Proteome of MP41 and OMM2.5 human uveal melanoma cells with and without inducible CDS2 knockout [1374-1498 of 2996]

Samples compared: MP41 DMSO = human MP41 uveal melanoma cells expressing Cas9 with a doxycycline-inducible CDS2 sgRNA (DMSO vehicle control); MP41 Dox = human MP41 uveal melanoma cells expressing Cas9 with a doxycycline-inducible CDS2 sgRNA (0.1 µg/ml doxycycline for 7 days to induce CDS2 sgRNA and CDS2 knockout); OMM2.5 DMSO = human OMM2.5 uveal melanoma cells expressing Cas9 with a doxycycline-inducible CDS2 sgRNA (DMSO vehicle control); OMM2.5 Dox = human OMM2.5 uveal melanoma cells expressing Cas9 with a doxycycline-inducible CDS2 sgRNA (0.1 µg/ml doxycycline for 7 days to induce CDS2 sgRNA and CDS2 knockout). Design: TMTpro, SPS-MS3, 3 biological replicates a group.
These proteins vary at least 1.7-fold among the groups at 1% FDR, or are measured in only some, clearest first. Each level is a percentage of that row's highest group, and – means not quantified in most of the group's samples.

NMRAL1 NmrA-like family domain-containing protein 1 [Q9HBL8]	MP41 DMSO = 42, MP41 Dox = 44, OMM2.5 DMSO = 100, OMM2.5 Dox = 90
LYAR Cell growth-regulating nucleolar protein [Q9NX58]	MP41 DMSO = 39, MP41 Dox = 38, OMM2.5 DMSO = 86, OMM2.5 Dox = 100
FAM234A Protein FAM234A [Q9H0X4]	MP41 DMSO = 37, MP41 Dox = 43, OMM2.5 DMSO = 100, OMM2.5 Dox = 73
DPYSL3 Dihydropyrimidinase-related protein 3 [Q14195]	MP41 DMSO = 100, MP41 Dox = 88, OMM2.5 DMSO = 48, OMM2.5 Dox = 45
RECQL4 ATP-dependent DNA helicase Q4 [O94761]	MP41 DMSO = 85, MP41 Dox = 75, OMM2.5 DMSO = 100, OMM2.5 Dox = 38
AP3M2 AP-3 complex subunit mu-2 [P53677]	MP41 DMSO = 96, MP41 Dox = 100, OMM2.5 DMSO = 40, OMM2.5 Dox = 41
RAB3IL1 Guanine nucleotide exchange factor for Rab-3A [Q8TBN0]	MP41 DMSO = 100, MP41 Dox = 89, OMM2.5 DMSO = 44, OMM2.5 Dox = 45
SPC24 Kinetochore protein Spc24 [Q8NBT2]	MP41 DMSO = 78, MP41 Dox = 63, OMM2.5 DMSO = 100, OMM2.5 Dox = 36
INPP5B Type II inositol 1,4,5-trisphosphate 5-phosphatase [P32019]	MP41 DMSO = 44, MP41 Dox = 51, OMM2.5 DMSO = 100, OMM2.5 Dox = 96
SLAIN1 SLAIN motif-containing protein 1 [Q8ND83]	MP41 DMSO = 100, MP41 Dox = 98, OMM2.5 DMSO = 38, OMM2.5 Dox = 41
TICRR Treslin [Q7Z2Z1]	MP41 DMSO = 76, MP41 Dox = 100, OMM2.5 DMSO = 50, OMM2.5 Dox = 25
IL1RAP Interleukin-1 receptor accessory protein [Q9NPH3]	MP41 DMSO = 98, MP41 Dox = 100, OMM2.5 DMSO = 55, OMM2.5 Dox = 38
MYNN Myoneurin [Q9NPC7]	MP41 DMSO = 93, MP41 Dox = 100, OMM2.5 DMSO = 53, OMM2.5 Dox = 38
SLC39A11 Zinc transporter ZIP11 [Q8N1S5]	MP41 DMSO = 37, MP41 Dox = 38, OMM2.5 DMSO = 100, OMM2.5 Dox = 90
DECR1 2,4-dienoyl-CoA reductase [(3E)-enoyl-CoA-producing], mitochondrial [Q16698]	MP41 DMSO = 36, MP41 Dox = 40, OMM2.5 DMSO = 83, OMM2.5 Dox = 100
OSBPL9 Oxysterol-binding protein-related protein 9 [Q96SU4]	MP41 DMSO = 100, MP41 Dox = 88, OMM2.5 DMSO = 49, OMM2.5 Dox = 45
GCLC Glutamate--cysteine ligase catalytic subunit [P48506]	MP41 DMSO = 96, MP41 Dox = 100, OMM2.5 DMSO = 49, OMM2.5 Dox = 41
ALDOA Fructose-bisphosphate aldolase A [P04075]	MP41 DMSO = 100, MP41 Dox = 98, OMM2.5 DMSO = 39, OMM2.5 Dox = 45
TRPC4AP Short transient receptor potential channel 4-associated protein [Q8TEL6]	MP41 DMSO = 37, MP41 Dox = 35, OMM2.5 DMSO = 100, OMM2.5 Dox = 91
MAN2A2 Alpha-mannosidase 2x [P49641]	MP41 DMSO = 88, MP41 Dox = 100, OMM2.5 DMSO = 39, OMM2.5 Dox = 50
FBXL4 F-box/LRR-repeat protein 4 [Q9UKA2]	MP41 DMSO = 40, MP41 Dox = 41, OMM2.5 DMSO = 85, OMM2.5 Dox = 100
CALCOCO1 Calcium-binding and coiled-coil domain-containing protein 1 [Q9P1Z2]	MP41 DMSO = 33, MP41 Dox = 49, OMM2.5 DMSO = 35, OMM2.5 Dox = 100
FABP5 Fatty acid-binding protein 5 [Q01469]	MP41 DMSO = 36, MP41 Dox = 40, OMM2.5 DMSO = 78, OMM2.5 Dox = 100
HPF1 Histone PARylation factor 1 [Q9NWY4]	MP41 DMSO = 100, MP41 Dox = 92, OMM2.5 DMSO = 51, OMM2.5 Dox = 38
SCARB2 Lysosome membrane protein 2 [Q14108]	MP41 DMSO = 90, MP41 Dox = 100, OMM2.5 DMSO = 34, OMM2.5 Dox = 57
PARP4 Protein mono-ADP-ribosyltransferase PARP4 [Q9UKK3]	MP41 DMSO = 41, MP41 Dox = 43, OMM2.5 DMSO = 81, OMM2.5 Dox = 100
HMGB3 High mobility group protein B3 [O15347]	MP41 DMSO = 94, MP41 Dox = 100, OMM2.5 DMSO = 37, OMM2.5 Dox = 35
TRAF3IP1 TRAF3-interacting protein 1 [Q8TDR0]	MP41 DMSO = 31, MP41 Dox = 31, OMM2.5 DMSO = 100, OMM2.5 Dox = 74
SMARCAD1 SWI/SNF-related matrix-associated actin-dependent regulator of chromatin subfamily A containing DEAD/H box 1 [Q9H4L7]	MP41 DMSO = 100, MP41 Dox = 85, OMM2.5 DMSO = 52, OMM2.5 Dox = 39
KIF14 Kinesin-like protein KIF14 [Q15058]	MP41 DMSO = 78, MP41 Dox = 81, OMM2.5 DMSO = 100, OMM2.5 Dox = 35
KLHL29 Kelch-like protein 29 [Q96CT2]	MP41 DMSO = 100, MP41 Dox = 99, OMM2.5 DMSO = 41, OMM2.5 Dox = 48
PTPRJ Receptor-type tyrosine-protein phosphatase eta [Q12913]	MP41 DMSO = 97, MP41 Dox = 100, OMM2.5 DMSO = 50, OMM2.5 Dox = 46
SLC12A9 Solute carrier family 12 member 9 [Q9BXP2]	MP41 DMSO = 43, MP41 Dox = 46, OMM2.5 DMSO = 73, OMM2.5 Dox = 100
YAP1 Transcriptional coactivator YAP1 [P46937]	MP41 DMSO = 34, MP41 Dox = 34, OMM2.5 DMSO = 100, OMM2.5 Dox = 98
MIA2 Melanoma inhibitory activity protein 2 [Q96PC5]	MP41 DMSO = 38, MP41 Dox = 45, OMM2.5 DMSO = 55, OMM2.5 Dox = 100
FNBP1 Formin-binding protein 1 [Q96RU3]	MP41 DMSO = 41, MP41 Dox = 46, OMM2.5 DMSO = 94, OMM2.5 Dox = 100
MPI Mannose-6-phosphate isomerase [P34949]	MP41 DMSO = 35, MP41 Dox = 46, OMM2.5 DMSO = 74, OMM2.5 Dox = 100
NEK4 Serine/threonine-protein kinase Nek4 [P51957]	MP41 DMSO = 100, MP41 Dox = 98, OMM2.5 DMSO = 55, OMM2.5 Dox = 42
ZPR1 Zinc finger protein ZPR1 [O75312]	MP41 DMSO = 39, MP41 Dox = 37, OMM2.5 DMSO = 86, OMM2.5 Dox = 100
KIF15 Kinesin-like protein KIF15 [Q9NS87]	MP41 DMSO = 100, MP41 Dox = 89, OMM2.5 DMSO = 81, OMM2.5 Dox = 39
NAT8L N-acetylaspartate synthetase [Q8N9F0]	MP41 DMSO = 51, MP41 Dox = 42, OMM2.5 DMSO = 100, OMM2.5 Dox = 84
NSDHL Sterol-4-alpha-carboxylate 3-dehydrogenase, decarboxylating [Q15738]	MP41 DMSO = 77, MP41 Dox = 100, OMM2.5 DMSO = 39, OMM2.5 Dox = 62
RDH11 Retinol dehydrogenase 11 [Q8TC12]	MP41 DMSO = 51, MP41 Dox = 45, OMM2.5 DMSO = 74, OMM2.5 Dox = 100
RAB33A Ras-related protein Rab-33A [Q14088]	MP41 DMSO = 88, MP41 Dox = 100, OMM2.5 DMSO = 31, OMM2.5 Dox = 54
RMI1 RecQ-mediated genome instability protein 1 [Q9H9A7]	MP41 DMSO = 47, MP41 Dox = 40, OMM2.5 DMSO = 100, OMM2.5 Dox = 49
SLC25A32 Solute carrier family 25 member 32 [Q9H2D1]	MP41 DMSO = 42, MP41 Dox = 47, OMM2.5 DMSO = 84, OMM2.5 Dox = 100
CDKN2AIP CDKN2A-interacting protein [Q9NXV6]	MP41 DMSO = 100, MP41 Dox = 99, OMM2.5 DMSO = 46, OMM2.5 Dox = 46
NADK NAD kinase [O95544]	MP41 DMSO = 100, MP41 Dox = 89, OMM2.5 DMSO = 53, OMM2.5 Dox = 41
HEXIM1 Protein HEXIM1 [O94992]	MP41 DMSO = 100, MP41 Dox = 98, OMM2.5 DMSO = 38, OMM2.5 Dox = 54
CDC5L Cell division cycle 5-like protein [Q99459]	MP41 DMSO = 100, MP41 Dox = 94, OMM2.5 DMSO = 47, OMM2.5 Dox = 53
CHSY3 Chondroitin sulfate synthase 3 [Q70JA7]	MP41 DMSO = 32, MP41 Dox = 31, OMM2.5 DMSO = 95, OMM2.5 Dox = 100
CXADR Coxsackievirus and adenovirus receptor [P78310]	MP41 DMSO = 100, MP41 Dox = 91, OMM2.5 DMSO = 31, OMM2.5 Dox = 26
CHID1 Chitinase domain-containing protein 1 [Q9BWS9]	MP41 DMSO = 96, MP41 Dox = 100, OMM2.5 DMSO = 43, OMM2.5 Dox = 44
TADA2A Transcriptional adapter 2-alpha [O75478]	MP41 DMSO = 99, MP41 Dox = 100, OMM2.5 DMSO = 48, OMM2.5 Dox = 45
RBIS Ribosomal biogenesis factor [Q8N0T1]	MP41 DMSO = 100, MP41 Dox = 92, OMM2.5 DMSO = 39, OMM2.5 Dox = 57
MORC2 ATPase MORC2 [Q9Y6X9]	MP41 DMSO = 44, MP41 Dox = 42, OMM2.5 DMSO = 100, OMM2.5 Dox = 98
SEC11C Signal peptidase complex catalytic subunit SEC11C [Q9BY50]	MP41 DMSO = 89, MP41 Dox = 100, OMM2.5 DMSO = 43, OMM2.5 Dox = 65
TIPIN TIMELESS-interacting protein [Q9BVW5]	MP41 DMSO = 100, MP41 Dox = 70, OMM2.5 DMSO = 77, OMM2.5 Dox = 23
GAK Cyclin-G-associated kinase [O14976]	MP41 DMSO = 46, MP41 Dox = 47, OMM2.5 DMSO = 100, OMM2.5 Dox = 92
NOM1 Nucleolar MIF4G domain-containing protein 1 [Q5C9Z4]	MP41 DMSO = 40, MP41 Dox = 49, OMM2.5 DMSO = 87, OMM2.5 Dox = 100
WWTR1 WW domain-containing transcription regulator protein 1 [Q9GZV5]	MP41 DMSO = 40, MP41 Dox = 40, OMM2.5 DMSO = 97, OMM2.5 Dox = 100
TPI1 Triosephosphate isomerase [P60174]	MP41 DMSO = 100, MP41 Dox = 88, OMM2.5 DMSO = 42, OMM2.5 Dox = 37
NEDD9 Enhancer of filamentation 1 [Q14511]	MP41 DMSO = 29, MP41 Dox = 33, OMM2.5 DMSO = 100, OMM2.5 Dox = 88
MFF Mitochondrial fission factor [Q9GZY8]	MP41 DMSO = 48, MP41 Dox = 40, OMM2.5 DMSO = 100, OMM2.5 Dox = 91
POP1 Ribonucleases P/MRP protein subunit POP1 [Q99575]	MP41 DMSO = 52, MP41 Dox = 45, OMM2.5 DMSO = 100, OMM2.5 Dox = 94
NSMAF Protein FAN [Q92636]	MP41 DMSO = 79, MP41 Dox = 100, OMM2.5 DMSO = 42, OMM2.5 Dox = 49
SIPA1L2 Signal-induced proliferation-associated 1-like protein 2 [Q9P2F8]	MP41 DMSO = 45, MP41 Dox = 50, OMM2.5 DMSO = 100, OMM2.5 Dox = 91
PLEKHH1 Pleckstrin homology domain-containing family H member 1 [Q9ULM0]	MP41 DMSO = 40, MP41 Dox = 38, OMM2.5 DMSO = 100, OMM2.5 Dox = 47
UPP1 Uridine phosphorylase 1 [Q16831]	MP41 DMSO = 47, MP41 Dox = 48, OMM2.5 DMSO = 38, OMM2.5 Dox = 100
RSBN1 Lysine-specific demethylase 9 [Q5VWQ0]	MP41 DMSO = 100, MP41 Dox = 97, OMM2.5 DMSO = 50, OMM2.5 Dox = 47
ATP1A1 Sodium/potassium-transporting ATPase subunit alpha-1 [P05023]	MP41 DMSO = 100, MP41 Dox = 90, OMM2.5 DMSO = 47, OMM2.5 Dox = 42
NOTCH2 Neurogenic locus notch homolog protein 2 [Q04721]	MP41 DMSO = 100, MP41 Dox = 93, OMM2.5 DMSO = 36, OMM2.5 Dox = 52
ARMC9 LisH domain-containing protein ARMC9 [Q7Z3E5]	MP41 DMSO = 40, MP41 Dox = 38, OMM2.5 DMSO = 100, OMM2.5 Dox = 94
ANGEL2 Protein angel homolog 2 [Q5VTE6]	MP41 DMSO = 45, MP41 Dox = 48, OMM2.5 DMSO = 86, OMM2.5 Dox = 100
DGAT1 Diacylglycerol O-acyltransferase 1 [O75907]	MP41 DMSO = 46, MP41 Dox = 42, OMM2.5 DMSO = 75, OMM2.5 Dox = 100
PRDX1 Peroxiredoxin-1 [Q06830]	MP41 DMSO = 33, MP41 Dox = 39, OMM2.5 DMSO = 82, OMM2.5 Dox = 100
ADSS2 Adenylosuccinate synthetase isozyme 2 [P30520]	MP41 DMSO = 43, MP41 Dox = 44, OMM2.5 DMSO = 100, OMM2.5 Dox = 86
RABGAP1 Rab GTPase-activating protein 1 [Q9Y3P9]	MP41 DMSO = 46, MP41 Dox = 47, OMM2.5 DMSO = 92, OMM2.5 Dox = 100
RETSAT All-trans-retinol 13,14-reductase [Q6NUM9]	MP41 DMSO = 40, MP41 Dox = 39, OMM2.5 DMSO = 65, OMM2.5 Dox = 100
ESYT1 Extended synaptotagmin-1 [Q9BSJ8]	MP41 DMSO = 100, MP41 Dox = 59, OMM2.5 DMSO = 70, OMM2.5 Dox = 39
PRKD3 Serine/threonine-protein kinase D3 [O94806]	MP41 DMSO = 86, MP41 Dox = 100, OMM2.5 DMSO = 52, OMM2.5 Dox = 41
ESPL1 Separin [Q14674]	MP41 DMSO = 58, MP41 Dox = 45, OMM2.5 DMSO = 100, OMM2.5 Dox = 34
CCNT2 Cyclin-T2 [O60583]	MP41 DMSO = 42, MP41 Dox = 45, OMM2.5 DMSO = 93, OMM2.5 Dox = 100
KDM1B Lysine-specific histone demethylase 2 [Q8NB78]	MP41 DMSO = 100, MP41 Dox = 94, OMM2.5 DMSO = 53, OMM2.5 Dox = 46
HJURP Holliday junction recognition protein [Q8NCD3]	MP41 DMSO = 53, MP41 Dox = 59, OMM2.5 DMSO = 100, OMM2.5 Dox = 34
AGL Glycogen debranching enzyme [P35573]	MP41 DMSO = 96, MP41 Dox = 100, OMM2.5 DMSO = 45, OMM2.5 Dox = 45
MDH1 Malate dehydrogenase, cytoplasmic [P40925]	MP41 DMSO = 95, MP41 Dox = 100, OMM2.5 DMSO = 45, OMM2.5 Dox = 55
GUF1 Translation factor GUF1, mitochondrial [Q8N442]	MP41 DMSO = 40, MP41 Dox = 45, OMM2.5 DMSO = 79, OMM2.5 Dox = 100
MACF1 Microtubule-actin cross-linking factor 1, isoforms 1/2/3/4/5 [Q9UPN3]	MP41 DMSO = 100, MP41 Dox = 97, OMM2.5 DMSO = 47, OMM2.5 Dox = 48
DRG1 Developmentally-regulated GTP-binding protein 1 [Q9Y295]	MP41 DMSO = 50, MP41 Dox = 46, OMM2.5 DMSO = 100, OMM2.5 Dox = 88
ISG20L2 Interferon-stimulated 20 kDa exonuclease-like 2 [Q9H9L3]	MP41 DMSO = 39, MP41 Dox = 43, OMM2.5 DMSO = 81, OMM2.5 Dox = 100
PDE5A cGMP-specific 3',5'-cyclic phosphodiesterase [O76074]	MP41 DMSO = 100, MP41 Dox = 93, OMM2.5 DMSO = 49, OMM2.5 Dox = 46
RPAP1 RNA polymerase II-associated protein 1 [Q9BWH6]	MP41 DMSO = 45, MP41 Dox = 47, OMM2.5 DMSO = 100, OMM2.5 Dox = 95
DOCK6 Dedicator of cytokinesis protein 6 [Q96HP0]	MP41 DMSO = 46, MP41 Dox = 51, OMM2.5 DMSO = 78, OMM2.5 Dox = 100
TRMT61B tRNA (adenine(58)-N(1))-methyltransferase, mitochondrial [Q9BVS5]	MP41 DMSO = 98, MP41 Dox = 100, OMM2.5 DMSO = 44, OMM2.5 Dox = 53
COTL1 Coactosin-like protein [Q14019]	MP41 DMSO = 99, MP41 Dox = 100, OMM2.5 DMSO = 46, OMM2.5 Dox = 46
BCAP31 B-cell receptor-associated protein 31 [P51572]	MP41 DMSO = 94, MP41 Dox = 100, OMM2.5 DMSO = 46, OMM2.5 Dox = 63
GPRIN1 G protein-regulated inducer of neurite outgrowth 1 [Q7Z2K8]	MP41 DMSO = 100, MP41 Dox = 96, OMM2.5 DMSO = 47, OMM2.5 Dox = 41
ARSA Arylsulfatase A [P15289]	MP41 DMSO = 89, MP41 Dox = 100, OMM2.5 DMSO = 37, OMM2.5 Dox = 74
PRKDC DNA-dependent protein kinase catalytic subunit [P78527]	MP41 DMSO = 100, MP41 Dox = 97, OMM2.5 DMSO = 46, OMM2.5 Dox = 51
CENPB Major centromere autoantigen B [P07199]	MP41 DMSO = 100, MP41 Dox = 83, OMM2.5 DMSO = 55, OMM2.5 Dox = 43
CYP2U1 Cytochrome P450 2U1 [Q7Z449]	MP41 DMSO = 35, MP41 Dox = 40, OMM2.5 DMSO = 69, OMM2.5 Dox = 100
DNAJB1 DnaJ homolog subfamily B member 1 [P25685]	MP41 DMSO = 47, MP41 Dox = 45, OMM2.5 DMSO = 100, OMM2.5 Dox = 89
C3 Complement C3 [P01024]	MP41 DMSO = 81, MP41 Dox = 100, OMM2.5 DMSO = 32, OMM2.5 Dox = 57
SDAD1 Protein SDA1 homolog [Q9NVU7]	MP41 DMSO = 100, MP41 Dox = 92, OMM2.5 DMSO = 41, OMM2.5 Dox = 49
SLC16A6 Monocarboxylate transporter 7 [O15403]	MP41 DMSO = 32, MP41 Dox = 29, OMM2.5 DMSO = 48, OMM2.5 Dox = 100
SLC18B1 MFS-type transporter SLC18B1 [Q6NT16]	MP41 DMSO = 96, MP41 Dox = 100, OMM2.5 DMSO = 36, OMM2.5 Dox = 36
FMR1 Fragile X messenger ribonucleoprotein 1 [Q06787]	MP41 DMSO = 100, MP41 Dox = 95, OMM2.5 DMSO = 50, OMM2.5 Dox = 40
RALGPS2 Ras-specific guanine nucleotide-releasing factor RalGPS2 [Q86X27]	MP41 DMSO = 44, MP41 Dox = 43, OMM2.5 DMSO = 80, OMM2.5 Dox = 100
RPF1 Ribosome production factor 1 [Q9H9Y2]	MP41 DMSO = 99, MP41 Dox = 100, OMM2.5 DMSO = 47, OMM2.5 Dox = 65
GPC4 Glypican-4 [O75487]	MP41 DMSO = 100, MP41 Dox = 88, OMM2.5 DMSO = 42, OMM2.5 Dox = 33
RNF149 E3 ubiquitin-protein ligase RNF149 [Q8NC42]	MP41 DMSO = 37, MP41 Dox = 49, OMM2.5 DMSO = 60, OMM2.5 Dox = 100
FCHO2 F-BAR domain only protein 2 [Q0JRZ9]	MP41 DMSO = 96, MP41 Dox = 100, OMM2.5 DMSO = 49, OMM2.5 Dox = 47
KDM3A Lysine-specific demethylase 3A [Q9Y4C1]	MP41 DMSO = 50, MP41 Dox = 41, OMM2.5 DMSO = 100, OMM2.5 Dox = 53
DNPH1 5-hydroxymethyl-dUMP N-hydrolase [O43598]	MP41 DMSO = 97, MP41 Dox = 100, OMM2.5 DMSO = 44, OMM2.5 Dox = 54
MFSD9 Major facilitator superfamily domain-containing protein 9 [Q8NBP5]	MP41 DMSO = 41, MP41 Dox = 38, OMM2.5 DMSO = 100, OMM2.5 Dox = 67
WNK3 Serine/threonine-protein kinase WNK3 [Q9BYP7]	MP41 DMSO = 41, MP41 Dox = 48, OMM2.5 DMSO = 100, OMM2.5 Dox = 86
MAPT Microtubule-associated protein tau [P10636]	MP41 DMSO = 87, MP41 Dox = 100, OMM2.5 DMSO = 39, OMM2.5 Dox = 49
JPH1 Junctophilin-1 [Q9HDC5]	MP41 DMSO = 51, MP41 Dox = 44, OMM2.5 DMSO = 86, OMM2.5 Dox = 100
LSS Lanosterol synthase [P48449]	MP41 DMSO = 55, MP41 Dox = 97, OMM2.5 DMSO = 43, OMM2.5 Dox = 100
SLC39A7 Zinc transporter SLC39A7 [Q92504]	MP41 DMSO = 100, MP41 Dox = 88, OMM2.5 DMSO = 46, OMM2.5 Dox = 46
LPCAT2 Lysophosphatidylcholine acyltransferase 2 [Q7L5N7]	MP41 DMSO = 100, MP41 Dox = 99, OMM2.5 DMSO = 42, OMM2.5 Dox = 37
CEP164 Centrosomal protein of 164 kDa [Q9UPV0]	MP41 DMSO = 43, MP41 Dox = 49, OMM2.5 DMSO = 100, OMM2.5 Dox = 98
HMGA1 High mobility group protein HMG-I/HMG-Y [P17096]	MP41 DMSO = 100, MP41 Dox = 85, OMM2.5 DMSO = 47, OMM2.5 Dox = 45
NANS N-acetylneuraminate-9-phosphate synthase [Q9NR45]	MP41 DMSO = 31, MP41 Dox = 38, OMM2.5 DMSO = 51, OMM2.5 Dox = 100